Polar metabolites in stool of Bangladeshi infants from birth to two years (HILIC positive mode)

Stool was collected from infants in a peri-urban community of Dhaka, Bangladesh, followed in a community-based cohort from birth to two years of age. Samples were taken at birth (within the first ten days) and at scheduled visits at 2, 6, 10, 15, 18 and 24 months. Polar metabolites were measured by hydrophilic interaction LC-MS in positive ion mode. Over this period the diet moves from milk to solid food and the gut microbiota matures.

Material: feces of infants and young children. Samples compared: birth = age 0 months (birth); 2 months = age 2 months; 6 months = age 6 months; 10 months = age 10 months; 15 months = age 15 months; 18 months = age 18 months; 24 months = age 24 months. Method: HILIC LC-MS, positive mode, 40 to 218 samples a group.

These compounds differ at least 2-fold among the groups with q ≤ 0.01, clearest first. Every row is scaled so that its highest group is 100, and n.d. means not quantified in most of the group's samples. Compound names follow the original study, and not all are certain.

| Name | birth | 2 months | 6 months | 10 months | 15 months | 18 months | 24 months |
| --- | --- | --- | --- | --- | --- | --- | --- |
| CAR 6:0 | 39 | 100 | 79 | 29 | 2 | 1 | <1 |
| CAR DC5:0 | 100 | 2 | 3 | 2 | 1 | 1 | <1 |
| CAR 6:0;DC | 100 | 5 | 4 | 2 | 1 | <1 | <1 |
| N-Acetylhistamine | <1 | 2 | 9 | 47 | 84 | 100 | 76 |
| 1-Methylhistamine | <1 | <1 | 5 | 16 | 45 | 100 | 86 |
| Serotonin | 3 | <1 | 2 | 70 | 100 | 94 | 83 |
| Tryptamine | 3 | <1 | 1 | 59 | 100 | 97 | 92 |
| Salsolinol | 3 | <1 | 3 | 12 | 35 | 60 | 100 |
| CAR 18:2 | <1 | 100 | 74 | 29 | 12 | 7 | 2 |
| CAR 12:0 | 23 | 100 | 74 | 30 | 13 | 7 | <1 |
| Urobilinogen | <1 | 2 | 4 | 21 | 71 | 100 | 79 |
| CAR 2:0 | 9 | 100 | 47 | 16 | 2 | 1 | <1 |
| Deoxyadenosine | <1 | 13 | 18 | 23 | 29 | 45 | 100 |
| 4-Methyl-5-thiazoleethanol | 1 | 2 | 3 | 14 | 41 | 65 | 100 |
| Histidinol | 1 | 100 | 77 | 58 | 46 | 47 | 24 |
| Guanosine | 22 | 1 | 3 | 12 | 27 | 46 | 100 |
| CAR 10:1 | 32 | 93 | 100 | 56 | 21 | 17 | 1 |
| N1-Acetylspermidine | 2 | 6 | 33 | 56 | 81 | 100 | 97 |
| Phenylacetylglutamine | 100 | 11 | 17 | 20 | 3 | 3 | 2 |
| Imidazolepropionic acid | 2 | 2 | 5 | 75 | 84 | 100 | 85 |
| Histamine | 2 | 3 | 14 | 72 | 84 | 100 | 88 |
| Tyramine | 2 | 10 | 42 | 52 | 68 | 91 | 100 |
| N-Acetylputrescine | 2 | 15 | 30 | 59 | 89 | 100 | 84 |
| CAR 18:1 | 2 | 100 | 85 | 37 | 19 | 13 | 4 |
| CAR 3:0 | 38 | 100 | 93 | 60 | 10 | 5 | 2 |
| CAR 6:0;O | 47 | 72 | 100 | 54 | 9 | 9 | 2 |
| CAR 14:1 | 27 | 100 | 63 | 32 | 17 | 9 | 2 |
| S-Adenosylmethionine | 2 | 100 | 67 | 35 | 30 | 22 | 7 |
| Linoleoyl ethanolamide | 2 | 4 | 35 | 84 | 100 | 90 | 62 |
| CAR 14:2 | 10 | 100 | 62 | 34 | 15 | 8 | 2 |
| CAR 18:0;OH | 6 | 100 | 36 | 10 | 5 | 5 | 2 |
| 5-Hydroxymethyl-4-methyluracil | 4 | 2 | 4 | 31 | 60 | 84 | 100 |
| PC 31:0 | 100 | 19 | 9 | 2 | 1 | 2 | 2 |
| 7-Methyladenine | 5 | 3 | 2 | 4 | 27 | 32 | 100 |
| Proline betaine | 11 | 2 | 4 | 12 | 38 | 61 | 100 |
| 5-Methylcytosine | 3 | 26 | 40 | 75 | 87 | 100 | 46 |
| Creatine | 44 | 100 | 97 | 64 | 22 | 22 | 3 |
| Lys-Gln | 3 | 100 | 99 | 81 | 67 | 64 | 55 |
| Monoethylglycinexylidide | 3 | 7 | 21 | 48 | 92 | 100 | 78 |
| PC 30:0 | 100 | 47 | 31 | 11 | 8 | 5 | 3 |
| Warfarin | 3 | 14 | 10 | 61 | 71 | 100 | 97 |
| Phenylacetylglycine | 4 | 19 | 50 | 67 | 83 | 100 | 98 |
| LPE 17:0 | 4 | 8 | 30 | 64 | 88 | 100 | 77 |
| CAR 14:0 | 13 | 100 | 85 | 45 | 25 | 15 | 4 |
| Adenosine | 4 | 10 | 23 | 25 | 43 | 57 | 100 |
| PC 34:3 | 100 | 32 | 21 | 9 | 6 | 5 | 4 |
| N-Acetylcysteine | 100 | 4 | 8 | 13 | 21 | 33 | 31 |
| Nicotinic acid | 5 | 29 | 32 | 53 | 78 | 88 | 100 |
| N-Acetylcadaverine | 5 | 33 | 43 | 68 | 77 | 100 | 99 |
| 4-Hydroxyhippuric acid | 12 | 77 | 100 | 33 | 6 | 6 | 5 |
| Glutamyl-Alanine | 5 | 36 | 52 | 63 | 66 | 79 | 100 |
| Galactose | 5 | 100 | 49 | 34 | 22 | 22 | 19 |
| PC 32:0 | 100 | 27 | 21 | 10 | 7 | 6 | 5 |
| Isoleucyl-Alanine | 5 | 72 | 91 | 100 | 79 | 82 | 70 |
| N-Oleoyl glycine | 5 | 14 | 37 | 63 | 100 | 98 | 79 |
| CAR 10:2 | 100 | 74 | 92 | 53 | 27 | 23 | 5 |
| Pipecolic acid | 6 | 7 | 19 | 49 | 73 | 100 | 86 |
| Glu-Leu | 6 | 100 | 85 | 58 | 52 | 48 | 45 |
| LPC 18:3 | 100 | 69 | 65 | 33 | 19 | 15 | 6 |
| Bilirubin | 8 | 100 | 61 | 24 | 13 | 11 | 6 |
| Agmatine | 17 | 100 | 94 | 20 | 8 | 6 | 6 |
| Ureidopropionic acid | 6 | 14 | 27 | 48 | 65 | 79 | 100 |
| Imidazoleacetic acid | 8 | 6 | 20 | 40 | 77 | 83 | 100 |
| Ala-Ala | 7 | 100 | 57 | 38 | 29 | 27 | 22 |
| Glutaminyl-isoleucine | 7 | 87 | 99 | 100 | 85 | 90 | 71 |
| 3-Dehydroxycarnitine | 7 | 17 | 39 | 54 | 84 | 100 | 73 |
| Arg-Ser | 7 | 100 | 78 | 41 | 25 | 14 | 18 |
| Xanthine | 7 | 34 | 32 | 32 | 50 | 67 | 100 |
| 1-Methyluric acid | 100 | 80 | 30 | 13 | 13 | 13 | 7 |
| Arg-Thr | 7 | 100 | 82 | 56 | 38 | 29 | 36 |
| Ala-Thr | 7 | 87 | 100 | 71 | 55 | 50 | 44 |
| Nor-psi-tropine | 7 | 40 | 45 | 67 | 77 | 100 | 100 |
| Ile-Ile | 7 | 78 | 90 | 100 | 90 | 93 | 88 |
| Alanyl-lysine or Lysyl-alanine | 7 | 87 | 96 | 87 | 94 | 95 | 100 |
| 5'-Methylthioadenosine | 6 | 100 | 64 | 45 | 34 | 32 | 15 |
| Ala-Arg or Arg-Ala | 8 | 100 | 91 | 37 | 23 | 20 | 20 |
| 4-Aminohippuric acid | 19 | 86 | 100 | 45 | 12 | 13 | 8 |
| Pterin | 8 | 31 | 54 | 74 | 89 | 100 | 86 |
| Hypoxanthine | 8 | 31 | 39 | 52 | 70 | 84 | 100 |
| N-Acetylaspartic acid | 28 | 100 | 80 | 31 | 16 | 12 | 8 |
| Cytidine | 8 | 77 | 65 | 39 | 51 | 60 | 100 |
| CAR 18:1;O | 8 | 100 | 99 | 49 | 34 | 30 | 12 |
| LPE 16:0 | 8 | 11 | 35 | 71 | 92 | 100 | 82 |
| N-Eicosanoyl ethanolamine | 100 | 9 | 12 | 19 | 20 | 35 | 33 |
| CAR 16:0;O | 20 | 100 | 68 | 34 | 24 | 19 | 9 |
| Cer 18:0;O/24:1 | 55 | 100 | 70 | 27 | 27 | 21 | 9 |
| Methylimidazoleacetic acid | 9 | 14 | 24 | 36 | 49 | 86 | 100 |
| 2-Aminoacetophenone | 11 | 9 | 16 | 47 | 72 | 82 | 100 |
| Putrescine | 10 | 25 | 43 | 69 | 96 | 100 | 85 |
| Allopurinol riboside | 5 | 21 | 21 | 20 | 32 | 41 | 100 |
| Ser-Thr | 10 | 94 | 100 | 64 | 57 | 46 | 33 |
| 5-Hydroxyectoine | 10 | 44 | 48 | 63 | 89 | 100 | 85 |
| PC 34:1 | 100 | 80 | 66 | 22 | 13 | 17 | 10 |
| Pantothenic acid | 11 | 26 | 29 | 50 | 83 | 100 | 98 |
| 6,8-Dihydroxypurine | 11 | 18 | 23 | 28 | 48 | 53 | 100 |
| CAR 16:0 | 13 | 100 | 97 | 53 | 36 | 27 | 11 |
| GABA | 6 | 59 | 100 | 65 | 36 | 30 | 30 |
| Alanyl-phenylalanine or Phenylalanyl-alanine | 11 | 90 | 100 | 96 | 57 | 58 | 44 |
| N-Acetylvaline | 11 | 28 | 33 | 46 | 79 | 88 | 100 |
| Oleoyl ethanolamide | 35 | 11 | 45 | 87 | 97 | 100 | 73 |
| Cadaverine | 11 | 29 | 36 | 59 | 96 | 100 | 89 |
| Methionine sulfoxide | 12 | 33 | 40 | 56 | 75 | 86 | 100 |
| Biliverdin | 16 | 100 | 58 | 32 | 20 | 16 | 12 |
| 13-cis-Retinoic acid | 33 | 20 | 12 | 23 | 45 | 66 | 100 |
| Pyroglutamic acid | 34 | 100 | 69 | 30 | 14 | 12 | 17 |
| Isoxanthopterin | 23 | 100 | 95 | 48 | 30 | 25 | 12 |
| LPC 16:0 | 100 | 82 | 91 | 55 | 26 | 22 | 12 |
| CAR 18:0 | 12 | 91 | 100 | 69 | 61 | 59 | 41 |
| SPB 22:1;O2 | 100 | 12 | 15 | 17 | 17 | 20 | 20 |
| Dipeptide | 12 | 75 | 91 | 97 | 94 | 100 | 92 |
| 3,4-Dimethoxybenzaldehyde | 56 | 13 | 19 | 33 | 48 | 66 | 100 |
| Val-Ile | 11 | 63 | 76 | 100 | 93 | 99 | 99 |
| LPE 14:0 | 13 | 15 | 36 | 68 | 84 | 100 | 47 |
| N6,N6-Dimethyllysine | 13 | 63 | 100 | 91 | 80 | 89 | 80 |
| N-Acetylglutamic acid | 13 | 100 | 79 | 35 | 29 | 28 | 21 |
| Arginine | 18 | 100 | 59 | 24 | 14 | 16 | 17 |
| Glycine | 14 | 65 | 100 | 90 | 60 | 55 | 55 |
| LPE 18:3 | 17 | 14 | 36 | 79 | 97 | 100 | 69 |
| Dimethylarginine | 37 | 74 | 100 | 57 | 20 | 18 | 14 |
| Xanthopterin | 15 | 100 | 46 | 30 | 20 | 22 | 14 |
| Thiamine | 5 | 67 | 46 | 56 | 74 | 100 | 81 |
| Cytosine | 11 | 73 | 64 | 37 | 48 | 60 | 100 |
| Proline | 14 | 66 | 93 | 100 | 49 | 49 | 35 |
| Tyr-Pro | 15 | 77 | 100 | 64 | 50 | 53 | 49 |
| Glycyl-Valine | 15 | 45 | 61 | 85 | 97 | 100 | 84 |
| Deoxyinosine | 12 | 43 | 41 | 44 | 72 | 87 | 100 |
| 4-Guanidinobutanoic acid | 16 | 15 | 31 | 52 | 69 | 89 | 100 |
| Cyclomethyltryptophan | 8 | 64 | 57 | 63 | 75 | 91 | 100 |
| Valine | 16 | 56 | 78 | 79 | 100 | 92 | 98 |
| N6-Methyllysine | 16 | 73 | 100 | 77 | 67 | 73 | 66 |
| Homocitrulline | 16 | 25 | 23 | 59 | 96 | 100 | 96 |
| N-Acetyltryptophan | 16 | 100 | 99 | 68 | 48 | 36 | 30 |
| N1,N12-Diacetylspermine | 16 | 58 | 80 | 85 | 91 | 100 | 82 |
| Alanine | 16 | 94 | 100 | 85 | 83 | 87 | 88 |
| Val-Glu | 16 | 59 | 86 | 97 | 100 | 100 | 98 |
| Isoleucine | 17 | 75 | 100 | 80 | 91 | 87 | 99 |
| Trigonelline | 17 | 28 | 39 | 52 | 74 | 100 | 94 |
| Threonyl-Proline | 17 | 67 | 100 | 71 | 52 | 50 | 42 |
| 5-Hydroxylysine | 100 | 12 | 9 | 6 | 4 | 4 | 4 |
| Protoporphyrin IX | 16 | 25 | 48 | 70 | 79 | 100 | 79 |
| 7alpha-Hydroxy-4-cholesten-3-one | 17 | 40 | 74 | 75 | 92 | 87 | 100 |
| Deoxycytidine | 9 | 78 | 54 | 51 | 72 | 100 | 76 |
| N-Acetylleucine | 18 | 41 | 42 | 56 | 71 | 83 | 100 |
| Glutaminyl-alanine or Alanyl-glutamine | 7 | 62 | 93 | 100 | 64 | 54 | 36 |
| Trp-Pro | 18 | 46 | 100 | 91 | 95 | 92 | 91 |
| Ile-Pro | 18 | 67 | 100 | 75 | 70 | 71 | 73 |
| N-Acetylalanine | 18 | 87 | 100 | 94 | 77 | 77 | 75 |
| 3-Methylxanthine | 19 | 23 | 35 | 62 | 81 | 99 | 100 |
| Hippuric acid | 7 | 44 | 100 | 37 | 21 | 26 | 22 |
| Tyrosyl-Valine | 7 | 69 | 100 | 91 | 68 | 64 | 43 |
| Asn-Ile | 13 | 84 | 95 | 100 | 87 | 100 | 89 |
| Acisoga | 31 | 19 | 41 | 67 | 72 | 80 | 100 |
| N-Methylproline | 50 | 20 | 24 | 36 | 44 | 67 | 100 |
| Citrulline | 11 | 50 | 54 | 64 | 99 | 100 | 88 |
| DG 34:1 | 19 | 15 | 27 | 44 | 77 | 100 | 96 |
| Sphinganine | 39 | 21 | 27 | 33 | 57 | 72 | 100 |
| Creatinine | 28 | 80 | 100 | 64 | 33 | 27 | 21 |
| Gly-Arg | 26 | 100 | 82 | 41 | 23 | 24 | 21 |
| N-Acetylglutamine | 23 | 100 | 66 | 51 | 37 | 36 | 21 |
| Ornithine | 21 | 84 | 100 | 50 | 39 | 31 | 39 |
| Thymidine | 14 | 89 | 76 | 44 | 65 | 75 | 100 |
| Tyr-Leu | 4 | 68 | 100 | 98 | 63 | 61 | 52 |
| Glu-Lys | 100 | 60 | 72 | 48 | 36 | 28 | 22 |
| Sphingosine 20:1;O2 | 100 | 24 | 22 | 24 | 37 | 41 | 60 |
| Histidine | 48 | 100 | 98 | 47 | 32 | 25 | 23 |
| Arg-Asn | 18 | 98 | 100 | 39 | 23 | 29 | 25 |
| Retinol | 34 | 100 | 29 | 21 | 28 | 30 | 31 |
| His-Val | 24 | 100 | 91 | 60 | 48 | 50 | 38 |
| Palmitoylethanolamide | 100 | 24 | 54 | 70 | 77 | 77 | 58 |
| Tryptophyl-Leucine | 10 | 76 | 98 | 100 | 61 | 45 | 41 |
| LPC 18:0 | 49 | 84 | 100 | 81 | 52 | 40 | 22 |
| Ser-Ser | 16 | 77 | 100 | 71 | 53 | 39 | 33 |
| Ile-Met | 9 | 37 | 36 | 60 | 65 | 74 | 100 |
| N-Acetylmethionine | 14 | 71 | 77 | 64 | 73 | 70 | 100 |
| 1-Methylguanine | 51 | 100 | 92 | 44 | 31 | 34 | 26 |
| Neopterin | 100 | 26 | 26 | 24 | 20 | 21 | 18 |
| 2'-O-Methylguanosine | 100 | 82 | 74 | 22 | 20 | 26 | 36 |
| Guanine | 14 | 100 | 81 | 49 | 48 | 51 | 61 |
| 4-Acetamidobutanoic acid | 21 | 59 | 85 | 86 | 86 | 99 | 100 |
| Trimethylbenzene | 28 | 100 | 55 | 48 | 47 | 51 | 43 |
| N-Monomethylarginine | 27 | 81 | 100 | 56 | 41 | 42 | 51 |
| Hydroxymetronidazole | 100 | 46 | 43 | 13 | 8 | 7 | 7 |
| LPC 14:0 | 100 | 39 | 45 | 36 | 41 | 19 | 8 |
| Lys-Leu | 9 | 92 | 100 | 97 | 84 | 82 | 96 |
| N-Myristoylglycine | 29 | 100 | 91 | 70 | 57 | 49 | 32 |
| Dihydroxyquinoline | 13 | 10 | 16 | 19 | 30 | 40 | 100 |
| N-Acetylornithine | 24 | 100 | 72 | 46 | 41 | 46 | 45 |
| Arginyl-proline | 31 | 100 | 87 | 48 | 40 | 42 | 39 |
| Ile-Thr | 15 | 100 | 100 | 85 | 74 | 62 | 61 |
| Pyridoxamine | 17 | 45 | 52 | 70 | 86 | 85 | 100 |
| Ser-Lys | 15 | 84 | 100 | 65 | 55 | 51 | 49 |
| 3-Methoxytyramine | 38 | 25 | 28 | 51 | 64 | 90 | 100 |
| Methionine | 14 | 63 | 55 | 56 | 84 | 84 | 100 |
| Kynurenic acid | 33 | 100 | 78 | 52 | 50 | 55 | 42 |
| Val-Asp | 13 | 50 | 71 | 80 | 82 | 86 | 100 |
| O-Ethylhomoserine | 37 | 100 | 88 | 53 | 36 | 37 | 36 |
| Myristoleic acid | 19 | 100 | 59 | 60 | 69 | 66 | 58 |
| 5-Methylcytidine | 21 | 97 | 100 | 78 | 83 | 93 | 92 |
| Ectoine | 35 | 29 | 37 | 65 | 91 | 98 | 100 |
| PC O-32:1 | 100 | 66 | 42 | 23 | 14 | 19 | 18 |
| SM 18:1;O2/16:0 | 46 | 34 | 80 | 100 | 84 | 96 | 69 |
| Thr-Asp | 6 | 52 | 100 | 49 | 45 | 30 | 35 |
| Asparaginyl-Lysine | 11 | 97 | 100 | 70 | 62 | 72 | 59 |
| Phe-Leu | 12 | 68 | 80 | 100 | 91 | 91 | 75 |
| Phe-Tyr | 5 | 100 | 93 | 75 | 39 | 28 | 32 |
| Metronidazole | 100 | 22 | 18 | 7 | 7 | 4 | 5 |
| Valyl-Methionine | 9 | 59 | 100 | 78 | 87 | 98 | 98 |
| Caffeine | 100 | 28 | 29 | 31 | 35 | 36 | 40 |
| LPE 18:1 | 50 | 25 | 59 | 100 | 98 | 81 | 39 |
| LPC 17:0 | 100 | 84 | 92 | 57 | 49 | 40 | 23 |
| Thr-Thr | 11 | 83 | 100 | 66 | 64 | 47 | 54 |
| Seryl-isoleucine | 19 | 100 | 97 | 96 | 85 | 72 | 67 |
| SM 18:1;O2/18:2 | 38 | 33 | 74 | 100 | 81 | 75 | 61 |
| Histidyl-Alanine | 27 | 100 | 77 | 49 | 45 | 41 | 35 |
| Arg-Leu | 16 | 100 | 87 | 68 | 71 | 59 | 71 |
| Asn-Thr | 35 | 79 | 100 | 85 | 62 | 51 | 36 |
| Glycyl-proline | 56 | 41 | 61 | 74 | 84 | 100 | 99 |
| N-Acetylarginine | 26 | 100 | 71 | 50 | 48 | 51 | 51 |
| Cer 17:1;O2/20:0 | 100 | 21 | 16 | 20 | 25 | 27 | 32 |
| Asparaginyl-Valine | 14 | 42 | 55 | 80 | 73 | 92 | 100 |
| Pro-Gln | 40 | 52 | 100 | 67 | 43 | 47 | 37 |
| N-Acetylphenylalanine | 24 | 65 | 59 | 72 | 70 | 78 | 100 |
| Cer 18:1;O2/17:0 | 100 | 24 | 23 | 29 | 31 | 35 | 50 |
| Pseudouridine | 40 | 100 | 64 | 29 | 34 | 37 | 46 |
| LPE O-18:1 | 33 | 50 | 98 | 96 | 100 | 97 | 53 |
| Tyr-Tyr | 6 | 100 | 100 | 69 | 37 | 39 | 28 |
| Xanthosine | 55 | 34 | 73 | 100 | 65 | 77 | 79 |
| Cer 18:1;O2/12:0 | 36 | 100 | 74 | 59 | 65 | 62 | 27 |
| Guanidoacetic acid | 28 | 52 | 100 | 78 | 75 | 80 | 100 |
| Cer 18:1;O2/20:0 | 100 | 86 | 59 | 61 | 66 | 58 | 38 |
| LPC 18:2 | 9 | 15 | 25 | 81 | 100 | 46 | 37 |
| SM 18:1;O2/18:0 | 44 | 34 | 85 | 100 | 81 | 82 | 47 |
| SM 18:1;O2/14:0 | 51 | 40 | 100 | 93 | 67 | 64 | 34 |
| SPB 16:1;O2 | 100 | 85 | 68 | 55 | 64 | 49 | 44 |
| LPC O-16:1 | 100 | 43 | 46 | 35 | 28 | 31 | 20 |
| Palmitoleoyl ethanolamide | 100 | 46 | 63 | 82 | 100 | 91 | 74 |
| Methionyl-Valine | 14 | 76 | 100 | 95 | 78 | 88 | 90 |
| Gly-His | 38 | 100 | 98 | 82 | 61 | 55 | 44 |
| Cer 18:1;O2/24:1 | 100 | 94 | 75 | 82 | 82 | 71 | 47 |
| Met-Leu | 9 | 81 | 100 | 62 | 70 | 58 | 57 |
| Acetylcholine | 28 | 66 | 64 | 48 | 42 | 57 | 100 |
| Pro-Pro | 100 | 49 | 54 | 50 | 26 | 31 | 30 |
| SM 18:1;O2/22:0 | 36 | 34 | 96 | 100 | 75 | 71 | 32 |
| LPC O-18:0 | 31 | 61 | 100 | 72 | 57 | 57 | 39 |
| His-Leu | 19 | 75 | 96 | 100 | 91 | 99 | 88 |
| Cer 18:2;O2/16:0 | 100 | 34 | 37 | 41 | 47 | 44 | 39 |
| Prolylglycine | 49 | 100 | 87 | 66 | 35 | 35 | 27 |
| SM 18:1;O2/20:0 | 57 | 34 | 99 | 100 | 84 | 56 | 35 |
| LPC 20:1 | 51 | 65 | 100 | 97 | 98 | 65 | 33 |
| Cer 18:1;O2/24:0 | 100 | 79 | 70 | 74 | 75 | 63 | 48 |
| Ala-Gly or Gly-Ala | 46 | 53 | 37 | 56 | 100 | 100 | 84 |
| DG 36:2 | 13 | 100 | 63 | 45 | 33 | 42 | 37 |
| Urocanic acid | 47 | 42 | 62 | 35 | 43 | 42 | 100 |
| Nicotinamide | 100 | 64 | 76 | 59 | 63 | 59 | 50 |
| Dihydrocholesterol | 100 | 51 | 51 | 38 | 36 | 38 | 55 |
| Gly-Asp | 29 | 100 | 46 | 56 | 55 | 66 | 69 |
| Hemin | 100 | 55 | 75 | 47 | 39 | 46 | 39 |
| PC 36:2 | 100 | 87 | 61 | 36 | 30 | 51 | 29 |
| Gly-Gly | 38 | 61 | 52 | 90 | 94 | 100 | 77 |
| DG 36:3 | 23 | 52 | 82 | 97 | 85 | 100 | 100 |
| N-Acetylhistidine | 100 | 66 | 61 | 69 | 65 | 65 | 46 |
| Lauryldiethanolamine | 100 | 45 | 39 | 37 | 58 | 56 | 53 |
| Trimethylamine N-oxide | 49 | 100 | 70 | 67 | 58 | 31 | 61 |
| Cer 18:1;O2/14:0 | 100 | 74 | 68 | 69 | 91 | 76 | 50 |

Acylcarnitines such as CAR 18:2, CAR 12:0 and CAR 2:0 peak at 2 months, while histamine, N-acetylhistamine, serotonin, tryptamine and imidazolepropionic acid rise from 10 months on, in line with maturing bacterial amino acid metabolism. Urobilinogen, which gut bacteria make by reducing bilirubin, is scarce early and highest at 18 months. Birth samples are meconium or transitional stool, and the age groups largely share the same children, who were followed over time.